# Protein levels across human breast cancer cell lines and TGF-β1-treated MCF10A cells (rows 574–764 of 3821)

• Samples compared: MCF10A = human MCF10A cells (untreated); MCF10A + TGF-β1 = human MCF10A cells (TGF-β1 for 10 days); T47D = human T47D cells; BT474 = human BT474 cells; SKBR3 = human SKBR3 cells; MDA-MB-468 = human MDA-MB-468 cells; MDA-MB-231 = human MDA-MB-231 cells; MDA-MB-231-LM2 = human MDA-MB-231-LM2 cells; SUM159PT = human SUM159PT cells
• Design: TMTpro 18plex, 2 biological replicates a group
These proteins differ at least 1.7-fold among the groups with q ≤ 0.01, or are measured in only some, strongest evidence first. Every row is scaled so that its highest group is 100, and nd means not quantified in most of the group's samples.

Gene	Protein name	MCF10A	MCF10A + TGF-β1	T47D	BT474	SKBR3	MDA-MB-468	MDA-MB-231	MDA-MB-231-LM2	SUM159PT
STRBP	Spermatid perinuclear RNA-binding protein	35	26	65	100	48	54	26	30	24
CAT	Catalase	25	23	43	41	41	100	23	34	70
CKAP4	Cytoskeleton-associated protein 4	46	100	38	26	24	26	50	43	73
PKP2	Plakophilin-2	100	30	28	39	32	55	34	39	18
SQLE	Squalene monooxygenase	59	100	31	66	46	39	22	23	35
FOSL2	Fos-related antigen 2	66	100	16	34	30	38	56	46	61
CD320	CD320 antigen	51	30	18	31	41	45	100	82	44
NT5C3B	7-methylguanosine phosphate-specific 5'-nucleotidase	33	27	46	32	100	19	28	32	25
PCCB	Propionyl-CoA carboxylase beta chain, mitochondrial	39	36	50	100	61	37	25	23	38
PTPRE	Receptor-type tyrosine-protein phosphatase epsilon	56	100	25	26	26	25	40	86	69
RAI14	Ankycorbin	37	100	24	29	30	27	50	58	72
MYD88	Myeloid differentiation primary response protein MyD88	49	68	57	22	100	56	49	57	56
APOL2	Apolipoprotein L2	40	100	35	54	51	51	21	25	89
SH3BGRL3	SH3 domain-binding glutamic acid-rich-like protein 3	41	100	21	25	30	53	75	71	77
NSDHL	Sterol-4-alpha-carboxylate 3-dehydrogenase, decarboxylating	36	47	37	34	23	100	32	33	28
CNN2	Calponin-2	62	100	57	24	36	67	43	77	88
SERPINB1	Leukocyte elastase inhibitor	46	59	25	35	25	100	58	65	85
PCBD1	Pterin-4-alpha-carbinolamine dehydratase	38	25	33	71	100	40	23	43	16
RHOF	Rho-related GTP-binding protein RhoF	56	46	49	17	23	22	98	100	20
ACAA2	3-ketoacyl-CoA thiolase, mitochondrial	89	100	25	29	49	53	41	29	76
FBXO4	F-box only protein 4	62	64	100	90	25	43	32	30	86
COTL1	Coactosin-like protein	99	91	40	25	35	93	85	100	71
DYNLL2	Dynein light chain 2, cytoplasmic	27	30	57	100	22	39	30	28	27
HACL1	2-hydroxyacyl-CoA lyase 1	58	67	43	47	100	22	46	64	58
CENPV	Centromere protein V	100	79	20	33	20	63	98	81	62
CNDP2	Cytosolic non-specific dipeptidase	26	31	42	37	100	23	34	25	26
ASL	Argininosuccinate lyase	36	76	55	49	100	28	25	24	35
ABCC3	ATP-binding cassette sub-family C member 3	66	62	26	100	29	61	27	31	96
TRIP10	Cdc42-interacting protein 4	56	75	44	24	39	82	100	82	52
IGF2BP3	Insulin-like growth factor 2 mRNA-binding protein 3	73	94	33	26	32	90	100	81	29
SORL1	Sortilin-related receptor	29	21	100	21	62	43	22	21	31
UBE2T	Ubiquitin-conjugating enzyme E2 T	43	26	69	21	49	54	80	100	29
ALDOC	Fructose-bisphosphate aldolase C	40	36	47	23	100	21	25	34	38
GCLC	Glutamate--cysteine ligase catalytic subunit	61	35	38	37	38	100	24	24	30
ZBTB10	Zinc finger and BTB domain-containing protein 10	23	21	25	49	100	20	25	28	22
SPART	Spartin	68	74	26	22	35	25	100	63	91
PDIA5	Protein disulfide-isomerase A5	42	100	38	57	45	39	24	24	53
PSPH	Phosphoserine phosphatase	32	25	45	29	23	100	29	30	23
PTPN14	Tyrosine-protein phosphatase non-receptor type 14	75	100	34	26	34	36	71	94	79
BCAM	Basal cell adhesion molecule	25	26	40	100	63	28	28	30	28
PLEKHA5	Pleckstrin homology domain-containing family A member 5	77	57	29	30	29	22	51	100	55
EHHADH	Peroxisomal bifunctional enzyme	47	50	100	23	44	34	38	42	60
TOM1L1	TOM1-like protein 1	26	25	39	100	19	28	27	26	26
GM2A	Ganglioside GM2 activator	99	70	74	31	100	65	22	26	40
FNDC3B	Fibronectin type III domain-containing protein 3B	38	99	39	24	42	43	56	53	100
SLC20A1	Sodium-dependent phosphate transporter 1	100	94	28	31	24	29	73	66	36
SEC24D	Protein transport protein Sec24D	30	100	27	50	49	25	43	41	75
HGD	Homogentisate 1,2-dioxygenase	18	20	18	100	31	20	17	17	18
ACTN1	Alpha-actinin-1	54	100	26	31	25	36	60	72	66
ARHGEF28	Rho guanine nucleotide exchange factor 28	38	58	35	30	23	41	100	89	41
RAE1	mRNA export factor RAE1	31	27	35	100	47	24	39	35	29
ACSF3	Malonate--CoA ligase ACSF3, mitochondrial	53	40	50	100	24	30	34	28	38
FAR1	Fatty acyl-CoA reductase 1	51	33	43	48	100	22	30	28	35
IRF6	Interferon regulatory factor 6	100	56	37	38	36	28	23	27	24
FBXL20	F-box/LRR-repeat protein 20	22	31	32	100	96	19	19	23	30
HOOK1	Protein Hook homolog 1	56	29	74	75	100	72	23	25	24
SLC2A1	Solute carrier family 2, facilitated glucose transporter member 1	41	35	27	28	81	95	100	94	76
CBFB	Core-binding factor subunit beta	64	66	24	43	32	58	100	72	65
PCK2	Phosphoenolpyruvate carboxykinase [GTP], mitochondrial	28	34	38	100	35	37	24	31	28
STK10	Serine/threonine-protein kinase 10	72	100	33	24	45	38	81	83	45
TLN1	Talin-1	50	100	28	25	37	36	66	67	68
LAMA5	Laminin subunit alpha-5	46	100	26	22	30	26	26	46	36
KRT8	Keratin, type II cytoskeletal 8	26	30	100	47	87	61	30	31	29
GALK2	N-acetylgalactosamine kinase	46	49	41	100	63	32	25	25	55
SLC26A2	Sulfate transporter	42	100	16	18	15	17	17	21	19
GCAT	2-amino-3-ketobutyrate coenzyme A ligase, mitochondrial	39	35	66	23	25	100	17	20	17
NBEAL2	Neurobeachin-like protein 2	47	37	65	53	100	33	28	31	25
SEPTIN8	Septin-8	46	58	100	33	30	44	30	24	55
PICK1	PRKCA-binding protein	37	37	56	100	40	67	25	28	28
GPD1L	Glycerol-3-phosphate dehydrogenase 1-like protein	46	27	69	100	86	42	27	30	32
ITGAV	Integrin alpha-V	39	100	31	31	41	44	26	31	86
CDK6	Cyclin-dependent kinase 6	74	55	25	32	41	33	100	88	67
CTSA	Lysosomal protective protein	28	51	92	32	100	26	38	43	53
CRTAP	Cartilage-associated protein	40	77	26	22	25	37	68	54	100
NPEPPS	Puromycin-sensitive aminopeptidase	30	32	100	32	27	25	27	26	33
AGRN	Agrin	35	100	26	25	35	37	26	32	42
THEM4	Acyl-coenzyme A thioesterase THEM4	82	67	100	24	38	39	39	36	47
MKI67	Proliferation marker protein Ki-67	61	36	41	26	46	80	100	100	37
ACAP2	Arf-GAP with coiled-coil, ANK repeat and PH domain-containing protein 2	32	38	100	36	57	25	30	40	41
HDHD3	Haloacid dehalogenase-like hydrolase domain-containing protein 3	45	40	95	96	100	85	27	31	36
LETMD1	LETM1 domain-containing protein 1	23	27	100	41	52	40	30	34	27
STK26	Serine/threonine-protein kinase 26	88	67	72	50	48	100	30	39	25
H1-2	Histone H1.2	36	24	38	40	58	54	79	71	100
TRPS1	Zinc finger transcription factor Trps1	26	28	100	45	83	29	23	23	30
DLGAP5	Disks large-associated protein 5	35	30	40	26	31	47	100	80	31
CPT2	Carnitine O-palmitoyltransferase 2, mitochondrial	56	46	64	100	64	64	29	25	57
ARHGAP4	Rho GTPase-activating protein 4	26	31	100	21	30	29	28	31	35
CCNB1	G2/mitotic-specific cyclin-B1	45	26	47	29	32	56	86	100	33
DNMBP	Dynamin-binding protein	36	49	22	28	27	26	96	100	39
DHRS7	Dehydrogenase/reductase SDR family member 7	48	69	55	100	68	30	25	44	40
GATD3B	Putative glutamine amidotransferase-like class 1 domain-containing protein 3B, mitochondrial	40	38	100	77	76	57	25	31	39
MVD	Diphosphomevalonate decarboxylase	63	74	60	100	27	88	34	32	35
TMEM62	Transmembrane protein 62	30	32	43	100	63	30	25	22	29
ITGA2	Integrin alpha-2	70	100	41	28	32	30	88	71	97
C2CD2L	Phospholipid transfer protein C2CD2L	23	30	100	38	40	52	40	35	25
OBSL1	Obscurin-like protein 1	34	34	24	60	100	60	52	43	40
PLOD1	Procollagen-lysine,2-oxoglutarate 5-dioxygenase 1	44	100	27	30	31	37	48	44	95
ADGRE5	Adhesion G protein-coupled receptor E5	41	39	29	26	41	36	100	82	60
ANK3	Ankyrin-3	50	32	56	100	73	78	28	27	86
UBE2C	Ubiquitin-conjugating enzyme E2 C	45	32	65	34	67	55	80	100	24
GPAT3	Glycerol-3-phosphate acyltransferase 3	28	27	25	25	26	31	100	92	57
CTSC	Dipeptidyl peptidase 1	76	100	55	25	63	44	96	61	72
STOM	Stomatin	100	73	44	36	52	59	29	47	26
SQOR	Sulfide:quinone oxidoreductase, mitochondrial	100	83	68	81	27	76	33	32	56
MB21D2	Nucleotidyltransferase MB21D2	33	55	100	65	25	47	57	47	72
NR2F2	COUP transcription factor 2	28	26	46	40	20	25	100	98	28
LRRC59	Leucine-rich repeat-containing protein 59	38	51	37	100	24	34	40	37	48
MB	Myoglobin	26	23	60	89	100	60	31	31	35
TRPC4AP	Short transient receptor potential channel 4-associated protein	30	35	31	100	36	24	26	33	31
CASP10	Caspase-10	30	26	21	21	29	100	57	50	66
COMT	Catechol O-methyltransferase	32	40	38	100	90	59	30	27	47
ASMTL	Probable bifunctional dTTP/UTP pyrophosphatase/methyltransferase protein	40	34	29	61	90	39	32	26	100
MAGED2	Melanoma-associated antigen D2	26	52	100	82	31	57	38	35	47
BAG3	BAG family molecular chaperone regulator 3	68	69	70	26	47	43	80	90	100
UPP1	Uridine phosphorylase 1	100	67	28	25	35	67	41	35	53
GGT7	Glutathione hydrolase 7	30	44	65	100	92	50	31	24	73
SMPD1	Sphingomyelin phosphodiesterase	23	43	60	93	22	42	31	43	100
TSEN2	tRNA-splicing endonuclease subunit Sen2	73	40	100	22	64	36	90	89	71
TMBIM6	Bax inhibitor 1	33	35	100	45	46	28	26	51	62
HMGN5	High mobility group nucleosome-binding domain-containing protein 5	100	36	76	67	24	21	28	43	98
SELENOH	Selenoprotein H	93	100	35	51	25	86	33	28	38
MAFF	Transcription factor MafF	46	55	29	18	51	51	100	85	45
P4HA1	Prolyl 4-hydroxylase subunit alpha-1	49	83	25	31	100	25	48	65	97
ESD	S-formylglutathione hydrolase	100	96	68	27	58	39	76	51	94
MCCC1	Methylcrotonoyl-CoA carboxylase subunit alpha, mitochondrial	38	34	86	100	77	28	37	32	45
PAK2	Serine/threonine-protein kinase PAK 2	35	37	100	32	28	26	47	39	29
GRB10	Growth factor receptor-bound protein 10	48	100	58	69	21	37	57	47	87
BOLA2	BolA-like protein 2	50	48	60	26	100	65	34	37	34
ECE1	Endothelin-converting enzyme 1	30	32	43	61	49	28	100	96	77
TRAPPC6A	Trafficking protein particle complex subunit 6A	40	38	100	67	69	84	27	31	41
SAMD4A	Protein Smaug homolog 1	46	55	43	26	30	42	81	100	55
TWF2	Twinfilin-2	54	100	26	33	82	35	71	73	51
CXADR	Coxsackievirus and adenovirus receptor	37	21	39	56	29	100	23	22	41
RRBP1	Ribosome-binding protein 1	45	100	26	40	66	47	46	47	76
GRB7	Growth factor receptor-bound protein 7	28	33	27	77	100	29	26	27	33
ZNF512B	Zinc finger protein 512B	50	33	51	100	47	23	33	33	52
OAS3	2'-5'-oligoadenylate synthase 3	61	48	100	26	29	43	43	40	68
NPEPL1	Probable aminopeptidase NPEPL1	32	34	41	100	22	37	22	30	33
SEC23A	Protein transport protein Sec23A	39	100	40	45	33	26	41	44	69
ERAP1	Endoplasmic reticulum aminopeptidase 1	40	49	48	27	36	100	72	79	94
PARP4	Protein mono-ADP-ribosyltransferase PARP4	72	100	27	37	35	51	69	81	86
PML	Protein PML	52	83	31	30	28	35	44	62	100
DDAH2	Putative hydrolase DDAH2	25	44	71	100	30	85	40	50	45
MOV10	Helicase MOV-10	48	48	38	61	45	100	26	40	83
LPCAT1	Lysophosphatidylcholine acyltransferase 1	28	35	33	100	77	28	29	46	34
HSD17B8	(3R)-3-hydroxyacyl-CoA dehydrogenase	41	30	75	100	55	41	26	27	41
LPIN1	Phosphatidate phosphatase LPIN1	100	78	31	35	30	44	29	28	56
IVD	Isovaleryl-CoA dehydrogenase, mitochondrial	47	36	78	79	100	27	29	31	47
MANBA	Beta-mannosidase	25	32	100	67	56	27	25	27	52
LPXN	Leupaxin	29	100	24	31	26	27	97	65	51
G6PD	Glucose-6-phosphate 1-dehydrogenase	34	36	41	48	100	92	29	38	93
RTN3	Reticulon-3	25	53	98	29	100	22	32	43	50
BAIAP2L1	BAR/IMD domain-containing adapter protein 2-like 1	69	78	52	69	100	77	26	39	52
COL6A1	Collagen alpha-1(VI) chain	25	61	25	25	26	25	29	68	100
NMRK1	Nicotinamide riboside kinase 1	62	100	78	52	37	54	25	25	30
PHGDH	D-3-phosphoglycerate dehydrogenase	39	33	36	42	29	100	26	35	30
SOAT1	Sterol O-acyltransferase 1	53	77	48	28	28	37	100	73	56
CLIC4	Chloride intracellular channel protein 4	60	100	28	39	35	52	85	80	76
KYNU	Kynureninase	66	100	75	32	39	93	29	37	88
FNBP1L	Formin-binding protein 1-like	45	53	67	72	100	72	29	43	27
SEPTIN10	Septin-10	70	100	31	47	28	84	79	53	91
PYCARD	Apoptosis-associated speck-like protein containing a CARD	55	56	59	98	28	100	30	32	25
PAIP2	Polyadenylate-binding protein-interacting protein 2	77	74	48	28	24	58	95	100	41
COBLL1	Cordon-bleu protein-like 1	100	41	46	47	52	47	22	30	25
GOLGA2	Golgin subfamily A member 2	27	38	48	100	36	39	26	28	34
TRAM2	Translocating chain-associated membrane protein 2	26	41	29	25	25	28	95	100	43
RHOG	Rho-related GTP-binding protein RhoG	78	87	59	27	94	69	92	100	87
DHCR24	Delta(24)-sterol reductase	36	40	59	100	79	98	29	32	34
RNF114	E3 ubiquitin-protein ligase RNF114	29	25	38	34	100	34	31	34	25
MPV17	Mitochondrial inner membrane protein Mpv17	52	58	100	51	43	24	21	22	72
CANT1	Soluble calcium-activated nucleotidase 1	28	37	94	100	98	59	36	42	37
CAB39L	Calcium-binding protein 39-like	27	34	84	100	45	31	30	34	27
MTAP	S-methyl-5'-thioadenosine phosphorylase	26	35	83	41	100	99	26	33	31
MPP7	MAGUK p55 subfamily member 7	29	32	100	53	56	54	30	39	28
POF1B	Protein POF1B	29	27	32	100	38	25	24	26	25
PTER	N-acetyltaurine hydrolase	85	62	54	65	24	40	100	50	26
ANLN	Anillin	31	28	51	35	53	71	100	85	36
ANO1	Anoctamin-1	36	33	59	82	38	100	28	32	35
CD82	CD82 antigen	50	35	56	26	52	100	33	47	42
HNMT	Histamine N-methyltransferase	28	26	25	100	77	80	60	73	31
GPRC5A	Retinoic acid-induced protein 3	82	60	49	42	41	76	75	100	27
SLC3A2	Amino acid transporter heavy chain SLC3A2	100	39	66	27	42	27	43	42	42
OGDHL	2-oxoglutarate dehydrogenase-like, mitochondrial	45	37	42	21	100	28	24	33	32
TST	Thiosulfate sulfurtransferase	38	38	34	100	41	70	22	26	29
PPM1F	Protein phosphatase 1F	59	79	47	29	31	40	91	100	73
TACSTD2	Tumor-associated calcium signal transducer 2	49	32	97	36	58	100	25	34	31
HPCAL1	Hippocalcin-like protein 1	60	64	29	38	41	34	85	83	100
TYMS	Thymidylate synthase	46	26	28	30	35	75	100	84	30
WIPF2	WAS/WASL-interacting protein family member 2	30	30	46	40	100	30	24	24	24
ANK2	Ankyrin-2	36	28	23	26	23	26	56	100	32
MYO1C	Unconventional myosin-Ic	60	76	60	59	100	52	64	70	26